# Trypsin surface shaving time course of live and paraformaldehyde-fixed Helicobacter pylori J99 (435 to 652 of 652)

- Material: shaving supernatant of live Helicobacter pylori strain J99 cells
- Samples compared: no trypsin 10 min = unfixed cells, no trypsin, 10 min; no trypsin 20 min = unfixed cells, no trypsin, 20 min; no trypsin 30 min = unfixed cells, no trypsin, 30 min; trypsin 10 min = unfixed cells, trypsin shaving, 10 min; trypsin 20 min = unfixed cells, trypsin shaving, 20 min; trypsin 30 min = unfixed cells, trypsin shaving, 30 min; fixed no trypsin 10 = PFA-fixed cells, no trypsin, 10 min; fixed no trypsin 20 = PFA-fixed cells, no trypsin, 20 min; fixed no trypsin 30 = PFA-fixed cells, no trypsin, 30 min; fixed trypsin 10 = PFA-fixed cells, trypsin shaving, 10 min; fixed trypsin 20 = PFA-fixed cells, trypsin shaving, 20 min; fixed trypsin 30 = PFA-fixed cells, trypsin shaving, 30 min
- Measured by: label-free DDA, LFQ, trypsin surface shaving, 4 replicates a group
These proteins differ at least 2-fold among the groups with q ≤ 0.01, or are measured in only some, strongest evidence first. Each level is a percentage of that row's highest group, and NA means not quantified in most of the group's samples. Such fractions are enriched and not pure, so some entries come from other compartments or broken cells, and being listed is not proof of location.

Gene,Protein,no trypsin 10 min,no trypsin 20 min,no trypsin 30 min,trypsin 10 min,trypsin 20 min,trypsin 30 min,fixed no trypsin 10,fixed no trypsin 20,fixed no trypsin 30,fixed trypsin 10,fixed trypsin 20,fixed trypsin 30
pyrG,CTP synthase,41,47,46,100,99,84,73,81,73,88,89,85
jhp_0667,Putative,46,56,70,62,74,100,31,47,60,35,61,63
jhp_1370,Flagella basal body P-ring formation protein FlgA,89,78,100,38,54,25,80,57,53,65,41,43
cagD,Cag island protein,100,79,93,59,39,41,89,76,97,61,64,69
jhp_0629,Methyltransferase,31,NA,NA,53,100,64,25,26,30,31,30,50
rimO,Ribosomal protein uS12 methylthiotransferase RimO,46,56,43,89,91,100,50,47,39,62,75,49
asd,Aspartate-semialdehyde dehydrogenase,75,69,65,61,44,41,98,100,94,76,73,73
jhp_1083,Outer membrane protein,NA,NA,100,86,48,44,NA,NA,NA,7,NA,8
jhp_0319,Putative,44,NA,54,100,79,67,NA,NA,NA,46,41,29
nnr,Bifunctional NAD(P)H-hydrate repair enzyme Nnr,100,96,98,43,32,26,41,73,70,48,66,76
htrA,PROTEASE DO,66,82,100,48,36,33,39,53,39,51,60,52
jhp_0995,Uncharacterized protein jhp_0995,75,92,100,42,34,40,57,68,68,42,55,49
jhp_1129,"Abc transporter, ATP-binding protein",NA,NA,NA,82,100,96,NA,NA,NA,NA,32,27
valS,Valine--tRNA ligase,45,43,42,80,96,100,64,63,62,63,71,67
speA,Arginine decarboxylase,98,81,87,53,51,39,100,84,89,59,52,56
fumC,Fumarate hydratase class II,100,81,84,52,43,52,96,87,92,73,70,69
jhp_1051,Putative,68,74,71,29,27,NA,100,74,57,34,27,29
jhp_1004,Putative,66,61,77,99,100,96,46,39,48,52,61,66
jhp_0156,Putative,84,100,95,93,88,84,57,67,61,47,49,47
rpe,Ribulose-phosphate 3-epimerase,63,59,56,46,32,34,100,89,73,62,66,75
jhp_0297,Putative,44,56,67,83,100,87,51,51,41,38,37,37
jhp_0976,AMINOTRANSFERASE,46,35,30,100,82,86,42,44,46,46,44,43
luxS,S-ribosylhomocysteine lyase,100,60,72,39,39,29,90,73,94,67,60,60
tyrS,Tyrosine--tRNA ligase,39,35,40,88,97,100,64,64,65,78,90,93
rplL,Large ribosomal subunit protein bL12,72,86,100,43,51,59,32,52,42,41,42,44
orf16,Cag island protein,NA,NA,NA,20,53,100,NA,NA,NA,NA,NA,NA
jhp_0692,Putative,NA,NA,NA,100,77,NA,NA,NA,NA,NA,NA,16
rpmE,Large ribosomal subunit protein bL31,100,90,93,80,48,38,45,58,57,41,32,28
jhp_1383,Putative,NA,NA,NA,100,99,76,NA,NA,NA,36,33,35
flaA,Flagellin A,100,81,57,58,51,66,28,21,23,27,22,28
jhp_0046,TYPE II restriction enzyme,94,100,96,75,66,57,53,26,41,40,33,66
aroQ,3-dehydroquinate dehydratase,100,95,88,60,60,78,51,49,50,55,40,41
jhp_0041,Carbamoyltransferase,91,100,86,40,51,48,71,72,86,63,65,72
ureA,Urease subunit alpha,73,94,100,43,49,61,36,46,45,41,45,46
glcD,Glycolate oxidase,33,35,34,85,100,96,55,46,51,62,58,77
gatA,Glutamyl-tRNA(Gln) amidotransferase subunit A,77,82,51,52,41,34,100,82,96,78,63,85
jhp_0612,Putative,37,17,NA,100,70,38,46,28,21,77,39,63
pcrA,DNA 3'-5' helicase,87,79,71,56,46,38,99,91,100,74,69,65
fliW1,Flagellar assembly factor FliW 1,48,32,42,33,22,43,100,83,90,73,42,71
jhp_0172,Putative,56,40,32,79,80,64,81,100,51,76,76,54
jhp_0887,Putative,100,81,78,44,45,55,94,88,82,62,61,68
mqnE,Aminodeoxyfutalosine synthase,50,41,35,88,100,77,70,70,70,77,70,68
jhp_1418,Putative,49,50,40,35,32,32,89,100,53,68,55,54
jhp_1453,Putative,NA,NA,NA,44,80,100,NA,NA,NA,NA,NA,27
jhp_1364,TYPE II RESTRICTION ENZYME,39,40,53,55,63,100,29,33,33,31,33,39
infA,Translation initiation factor IF-1,59,51,46,61,75,100,52,45,42,85,91,83
jhp_0839,Putative,61,78,96,42,31,45,100,91,95,72,74,62
jhp_0447,Uncharacterized protein jhp_0447,100,89,91,52,35,47,80,76,67,42,52,41
murB,UDP-N-acetylenolpyruvoylglucosamine reductase,NA,NA,NA,84,98,100,50,30,37,74,76,77
nhaA,Na(+)/H(+) antiporter NhaA,NA,NA,NA,20,52,100,NA,NA,NA,NA,NA,50
jhp_0717,Putative,96,88,100,59,78,65,62,40,51,43,37,42
dppF,DIPEPTIDE TRANSPORT SYSTEM ATP-BINDING PROTEIN,NA,NA,NA,100,19,NA,NA,NA,NA,28,30,26
rpmC,Large ribosomal subunit protein uL29,100,88,87,57,56,48,40,42,50,37,36,30
jhp_0973,Putative,100,85,78,54,45,41,24,45,42,26,34,37
cagF,Cag island protein,46,45,45,53,66,81,74,100,70,99,90,77
trpB,Tryptophan synthase beta chain,83,89,81,43,39,39,100,97,89,78,66,62
vacA,Vacuolating cytotoxin autotransporter,46,24,57,93,100,60,NA,NA,14,14,45,18
frdA,Fumarate reductase flavoprotein subunit,99,94,100,64,67,75,61,75,65,44,46,47
tgt,Queuine tRNA-ribosyltransferase,65,100,89,43,45,37,71,81,57,52,59,46
pta,Phosphate acetyltransferase,90,88,100,40,37,36,75,69,70,54,52,49
metN,Methionine import ATP-binding protein MetN,NA,NA,NA,63,75,100,NA,NA,NA,22,39,57
queC,7-cyano-7-deazaguanine synthase,54,39,28,67,71,100,72,71,55,60,63,62
def,Peptide deformylase,27,33,34,31,32,44,43,100,86,50,45,41
orf12,Cag island protein,43,37,36,79,100,83,42,41,65,63,67,93
jhp_0694,Putative,72,63,49,52,49,41,94,100,87,73,67,74
jhp_0012,Putative,73,68,47,40,31,40,100,74,87,52,37,28
leuS,Leucine--tRNA ligase,94,89,86,48,45,45,100,94,91,76,68,70
pdxJ,Pyridoxine 5'-phosphate synthase,57,51,39,62,58,70,52,76,87,59,87,100
jhp_0960,UPF0150 protein jhp_0960,100,83,77,48,51,33,86,89,49,57,69,47
hemC,Porphobilinogen deaminase,77,76,54,47,43,42,100,100,94,77,76,81
jhp_0553,Efflux transporter,100,87,89,58,59,72,55,37,44,44,38,45
tpx,Thiol peroxidase,85,91,100,53,48,51,100,94,86,78,73,65
hsdS_3a,TYPE I RESTRICTION ENZYME (SPECIFICITY SUBUNIT),40,39,22,54,69,100,18,20,22,24,26,30
jhp_0658,Putative,78,87,100,50,53,46,34,39,44,36,33,40
jhp_0233,Putative,NA,NA,NA,100,79,90,NA,NA,NA,47,50,32
hypA,Hydrogenase maturation factor HypA,93,92,100,49,44,37,73,59,61,33,30,24
pyrE,Orotate phosphoribosyltransferase,63,65,73,58,91,100,66,46,46,68,52,42
murC,UDP-N-acetylmuramate--L-alanine ligase,45,28,33,67,76,100,96,68,68,66,63,57
polA,DNA polymerase I,99,85,21,76,100,66,36,48,65,55,94,69
trmB,tRNA (guanine-N(7)-)-methyltransferase,98,92,77,46,46,50,71,100,87,64,66,47
jhp_0104,Putative,74,45,46,100,96,64,43,46,35,45,53,53
hsdS_4,TYPE I RESTRICTION ENZYME (SPECIFICITY SUBUNIT),22,29,35,75,44,100,24,23,25,28,39,25
panC,Pantothenate synthetase,100,83,83,51,38,42,74,83,65,69,65,66
ureB,Urease subunit beta,94,91,100,53,51,50,42,46,52,41,44,42
rnc,Ribonuclease 3,NA,40,NA,62,76,100,23,NA,45,48,53,77
jhp_1271,Methyltransferase,NA,NA,NA,97,99,100,NA,NA,NA,NA,59,31
jhp_0088,Keto-acid dehydrogenase,75,76,73,48,51,51,100,95,96,82,78,74
thl,ACETYL-COA ACETYLTRANSFERASE,100,99,95,51,47,46,92,81,85,73,76,72
jhp_0554,Efflux transporter,60,59,100,NA,NA,53,NA,76,48,33,87,17
minC,Probable septum site-determining protein MinC,64,62,58,60,53,80,100,72,83,56,39,53
engB,Probable GTP-binding protein EngB,76,62,53,54,56,47,89,94,100,72,77,80
bioA,Adenosylmethionine-8-amino-7-oxononanoate aminotransferase,87,87,63,37,35,42,95,100,95,94,65,72
fcl,GDP-L-fucose synthase,64,56,39,81,100,76,83,71,75,87,63,85
greA,Transcription elongation factor GreA,91,99,100,46,44,48,90,82,82,62,64,52
murE,"UDP-N-acetylmuramoyl-L-alanyl-D-glutamate--2,6-diaminopimelate ligase",56,35,37,63,52,51,81,100,94,75,84,87
jhp_0778,"UDP-N-acetylglucosamine 4,6-dehydratase",74,84,100,46,35,35,64,82,77,59,74,68
thyX,Flavin-dependent thymidylate synthase,94,100,98,46,31,33,64,62,70,55,57,60
jhp_0045,site-specific DNA-methyltransferase (adenine-specific),67,44,NA,84,100,99,NA,NA,NA,NA,33,30
mog,Molybdopterin adenylyltransferase,54,54,49,37,58,51,87,100,92,67,100,47
jhp_1347,Putative,91,100,100,81,93,86,52,60,66,55,46,52
ruvB,Holliday junction branch migration complex subunit RuvB,38,NA,24,78,86,66,98,56,39,100,77,56
dapD,"2,3,4,5-TETRAHYDROPYRIDINE-2-CARBOXYLATE N-SUCCINYLTRANSFERASE",100,98,89,60,54,50,45,63,62,44,55,63
obg,GTPase Obg,49,40,34,100,93,54,66,64,62,76,71,67
pheS,Phenylalanine--tRNA ligase alpha subunit,100,80,77,57,42,38,76,85,87,59,68,74
rocF,Arginase,70,73,66,57,45,52,96,100,89,69,59,70
jhp_1205,Putative,47,66,100,33,34,31,36,66,60,44,43,56
gapA,Glyceraldehyde-3-phosphate dehydrogenase,74,68,53,72,52,47,100,95,78,96,83,78
porD,Pyruvate ferrodoxin oxidoreductase,94,86,100,63,58,41,53,60,67,43,50,57
jhp_1385,Putative,98,96,100,45,42,32,84,84,95,45,56,48
jhp_0437,Catalase-related peroxidase,100,96,96,51,50,42,84,67,82,68,58,64
murG,UDP-N-acetylglucosamine--N-acetylmuramyl-(pentapeptide) pyrophosphoryl-undecaprenol N-acetylglucosamine transferase,22,54,NA,26,28,NA,49,60,61,77,100,64
jhp_0795,Putative,NA,NA,NA,81,72,100,NA,NA,NA,22,41,45
amiE,Aliphatic amidase,100,93,87,44,37,43,67,65,73,59,60,58
hcpC,Putative beta-lactamase HcpC,100,97,93,76,59,63,62,55,38,64,72,76
waaC,Lipopolysaccharide heptosyltransferase 1,NA,NA,NA,68,100,86,24,25,40,30,21,46
jhp_0149,Probable transcriptional regulatory protein jhp_0149,92,88,83,54,57,41,92,100,81,90,88,74
htpG,Chaperone protein HtpG,53,50,45,79,94,100,80,66,81,76,75,78
katA,Catalase,78,83,100,46,43,46,50,51,61,45,50,49
nspC,Carboxynorspermidine/carboxyspermidine decarboxylase,96,100,100,52,50,48,75,69,79,53,55,58
jhp_0950,Putative,83,100,81,41,NA,58,71,58,70,59,65,67
jhp_0336,Putative,98,97,86,53,48,50,94,83,100,79,80,76
ureE,Urease accessory protein UreE,51,47,61,52,56,46,91,100,92,75,68,77
bioD,ATP-dependent dethiobiotin synthetase BioD,NA,61,NA,33,NA,NA,85,91,100,82,78,75
thrC,Threonine synthase,100,96,100,42,37,40,81,71,77,63,56,57
jhp_0277,Putative,58,75,76,38,100,100,86,42,55,42,36,37
jhp_0395,Putative,100,87,71,58,48,48,43,45,40,40,38,33
jhp_0566,Putative,NA,NA,NA,86,100,65,NA,NA,NA,26,NA,NA
nadK,NAD kinase,31,37,NA,NA,26,41,64,84,49,100,28,40
uppS,Isoprenyl transferase,NA,26,NA,47,64,100,41,59,38,35,69,52
cmoB,tRNA U34 carboxymethyltransferase,45,28,NA,57,63,88,67,74,94,65,100,84
rpsG,Small ribosomal subunit protein uS7,35,34,35,98,89,88,49,61,55,86,100,65
jhp_1292,Putative,NA,NA,NA,26,90,100,NA,NA,NA,NA,NA,NA
lolA,Outer-membrane lipoprotein carrier protein,52,60,69,53,51,43,72,81,100,57,71,69
fliE,Flagellar hook-basal body complex protein FliE,37,37,NA,59,100,63,45,42,29,69,46,44
scoB,Succinyl-CoA:3-ketoacid coenzyme A transferase subunit B,91,100,67,57,47,61,70,54,62,50,44,45
coaX,Type III pantothenate kinase,95,100,84,46,43,47,67,76,83,53,59,56
oorD,SUBUNIT OF 2-OXOGLUTARATE OXIDOREDUCTASE,100,78,79,47,47,31,65,48,60,51,44,46
aroC,Chorismate synthase,92,100,94,61,52,48,55,63,66,68,62,60
jhp_0316,Putative,96,94,95,56,51,47,75,77,100,63,67,78
frdC,Fumarate reductase cytochrome b subunit,NA,NA,NA,41,51,100,NA,NA,NA,NA,NA,NA
glmS,Glutamine--fructose-6-phosphate aminotransferase [isomerizing],72,60,55,43,40,42,72,100,96,64,72,72
virB11_1,"Cag island protein, DNA transfer protein",38,39,41,59,100,78,35,33,33,59,61,59
vdlC,Probable short-chain type dehydrogenase/reductase VdlC,NA,NA,NA,100,59,71,NA,NA,NA,26,NA,30
jhp_1148,Cytochrome c-553,100,71,94,37,28,27,59,53,50,39,36,31
glyQ,Glycine--tRNA ligase alpha subunit,73,75,72,59,64,49,100,100,99,92,90,76
acpP,Acyl carrier protein,61,95,100,45,53,61,57,75,72,46,47,46
jhp_0568,AMINOTRANSFERASE,64,65,66,46,43,43,100,86,91,75,67,70
jhp_0844,FLAGELLAR BASAL-BODY/ROD/HOOKPROTEIN,84,91,100,52,50,52,73,57,51,44,65,52
pgl,6-phosphogluconolactonase,99,91,93,42,38,45,89,81,100,65,68,69
aroB,3-dehydroquinate synthase,96,100,87,45,39,42,72,76,79,64,67,58
fliH,Flagellar assembly protein FliH,64,70,68,60,63,60,60,57,47,95,100,88
fmt,Methionyl-tRNA formyltransferase,45,47,44,68,46,29,100,72,76,78,64,63
jhp_1359,Putative,NA,NA,NA,36,NA,NA,100,90,NA,99,61,NA
jhp_0869,Putative,45,49,36,55,65,60,100,64,82,69,66,60
jhp_0653,"Abc transporter, ATP-binding protein",NA,NA,NA,100,94,NA,NA,NA,NA,36,NA,45
trxA,Thioredoxin,98,100,95,63,64,44,71,80,86,61,61,62
jhp_0620,LIPOPOLYSACCHARIDE BIOSYNTHESIS PROTEIN,96,100,94,62,55,63,86,82,73,57,49,55
purA,Adenylosuccinate synthetase,44,61,91,92,89,100,63,47,55,84,73,77
jhp_0961,Putative,71,66,42,35,39,28,100,64,71,40,38,40
jhp_0500,Putative,77,61,61,53,56,44,36,66,70,49,87,100
jhp_0985,Uncharacterized protein jhp_0985,65,60,36,93,98,82,79,68,85,82,100,94
frr,Ribosome-recycling factor,86,74,84,42,37,41,76,83,100,59,73,65
glnA,Glutamine synthetase,64,79,77,47,53,50,79,80,100,79,81,80
hemG,peptide chain release factor N(5)-glutamine methyltransferase,95,78,99,30,49,66,74,79,100,46,58,75
nusB,Transcription antitermination protein NusB,83,72,52,43,48,37,96,77,100,73,71,65
jhp_1374,Putative,99,69,92,62,68,61,88,100,55,67,65,32
folC,FOLYLPOLYGLUTAMATE SYNTHASE,62,54,49,30,31,44,100,56,66,59,46,36
atpA,ATP synthase subunit alpha,70,59,68,94,93,100,46,47,50,59,65,82
jhp_0289,Putative,100,87,75,51,41,NA,80,68,62,45,35,31
gmhA,Phosphoheptose isomerase,59,41,41,49,44,47,100,81,93,75,68,59
pgi,Glucose-6-phosphate isomerase,58,66,49,63,52,60,81,86,78,83,97,100
jhp_0630,TYPE II RESTRICTION ENZYME,64,49,98,54,39,NA,100,54,53,74,43,39
fliD,Flagellar hook-associated protein 2,85,85,100,48,53,58,76,77,61,64,73,59
rplI,Large ribosomal subunit protein bL9,96,94,100,50,50,50,60,71,82,56,49,53
jhp_0396,Putative,100,97,64,46,49,47,86,65,73,67,62,73
jhp_0042,Putative,47,38,50,53,65,47,100,66,49,59,30,41
fabB,3-oxoacyl-[acyl-carrier-protein] synthase 2,100,94,100,63,66,73,78,59,58,63,54,45
tal,Transaldolase,87,100,98,43,39,46,88,98,89,73,75,69
ureH,Urease accessory protein UreH,88,86,88,85,95,100,44,54,48,67,82,83
hslV,ATP-dependent protease subunit HslV,91,86,100,52,38,50,67,84,81,59,67,62
folK,2-amino-4-hydroxy-6-hydroxymethyldihydropteridine pyrophosphokinase,49,58,39,100,92,77,48,53,52,60,81,73
ansA,Probable L-asparaginase,55,99,100,45,42,47,84,73,76,60,57,59
rbfA,Ribosome-binding factor A,92,100,NA,NA,NA,NA,47,42,67,NA,NA,NA
jhp_0996,Putative,95,100,78,64,65,55,51,45,62,50,51,73
uvrC,UvrABC system protein C,NA,NA,NA,82,85,100,NA,NA,NA,39,41,39
jhp_0643,TRANSCRIPTIONAL REGULATOR,50,49,45,100,85,76,74,65,56,70,51,54
xseA,Exodeoxyribonuclease 7 large subunit,39,NA,NA,100,63,68,NA,46,NA,69,59,73
mqnC,Cyclic dehypoxanthine futalosine synthase,70,43,50,95,100,85,70,47,54,65,61,50
phnA,ALKYLPHOSPHONATE UPTAKE PROTEIN,100,92,68,55,45,NA,NA,50,48,46,43,NA
guaC,GMP reductase,85,100,83,53,45,48,58,76,79,54,60,66
jhp_0997,Putative,56,75,99,90,89,74,49,63,48,92,99,100
cysS,Cysteine--tRNA ligase,51,50,48,100,94,75,71,62,55,54,62,56
jhp_0986,Pyridoxal phosphate homeostasis protein,78,60,80,45,51,NA,100,81,91,58,66,86
apt,Adenine phosphoribosyltransferase,48,41,48,44,60,40,100,74,79,62,73,75
jhp_0382,Putative,87,66,68,60,70,37,100,59,59,65,55,45
prfA,Peptide chain release factor 1,55,49,51,55,100,97,60,56,51,55,43,58
moaA,"GTP 3',8-cyclase",NA,NA,NA,100,NA,NA,36,48,NA,NA,NA,NA
fabH,Beta-ketoacyl-[acyl-carrier-protein] synthase III,94,99,100,79,79,79,62,62,66,49,48,52
fabI,Enoyl-[acyl-carrier-protein] reductase [NADH] FabI,100,82,81,53,51,44,71,77,96,57,71,74
aspA,Aspartate ammonia-lyase,100,91,73,54,53,44,88,77,92,66,70,56
grpE,Protein GrpE,100,94,75,44,39,36,67,65,50,55,54,52
tyrA,prephenate dehydrogenase,55,50,39,70,65,55,98,89,90,100,70,88
prmA,Ribosomal protein L11 methyltransferase,63,62,57,60,64,43,84,100,67,92,82,73
jhp_1351,THIOREDOXIN,94,98,100,43,45,47,92,75,82,65,54,61
jhp_0977,Uncharacterized HIT-like protein jhp_0977,98,92,100,56,47,54,84,83,88,86,97,67
rsfS,Ribosomal silencing factor RsfS,55,87,76,52,44,45,62,100,75,84,89,83
hldE,Bifunctional protein HldE,54,46,49,79,75,81,99,100,78,84,97,87
pdxA,4-hydroxythreonine-4-phosphate dehydrogenase,48,49,49,51,66,58,87,100,76,76,66,70
jhp_0295,Putative,79,79,71,66,51,44,97,73,100,83,65,75
ispE,4-diphosphocytidyl-2-C-methyl-D-erythritol kinase,92,91,57,71,73,83,100,73,60,64,50,65
ahpC,Alkyl hydroperoxide reductase C,94,92,100,52,56,48,57,59,66,51,47,49
jhp_1068,BIOTIN ACTIVATION PROTEIN,58,50,81,NA,NA,NA,60,52,45,100,NA,NA
jhp_0631,Putative,96,98,85,50,53,50,69,78,100,61,65,71
lysA,Diaminopimelate decarboxylase,91,100,68,52,65,47,96,96,89,79,65,56
jhp_0585,3-HYDROXYACID DEHYDROGENASE,67,50,51,68,50,48,100,80,87,77,67,58
jhp_0941,INTEGRASE/RECOMBINASE (XERCD FAMILY),NA,NA,NA,32,38,37,NA,52,36,51,100,24
jhp_0842,Putative,100,80,90,50,47,97,79,61,65,69,63,48
secG,Protein-export membrane protein SecG,NA,NA,NA,100,90,83,NA,NA,NA,NA,NA,NA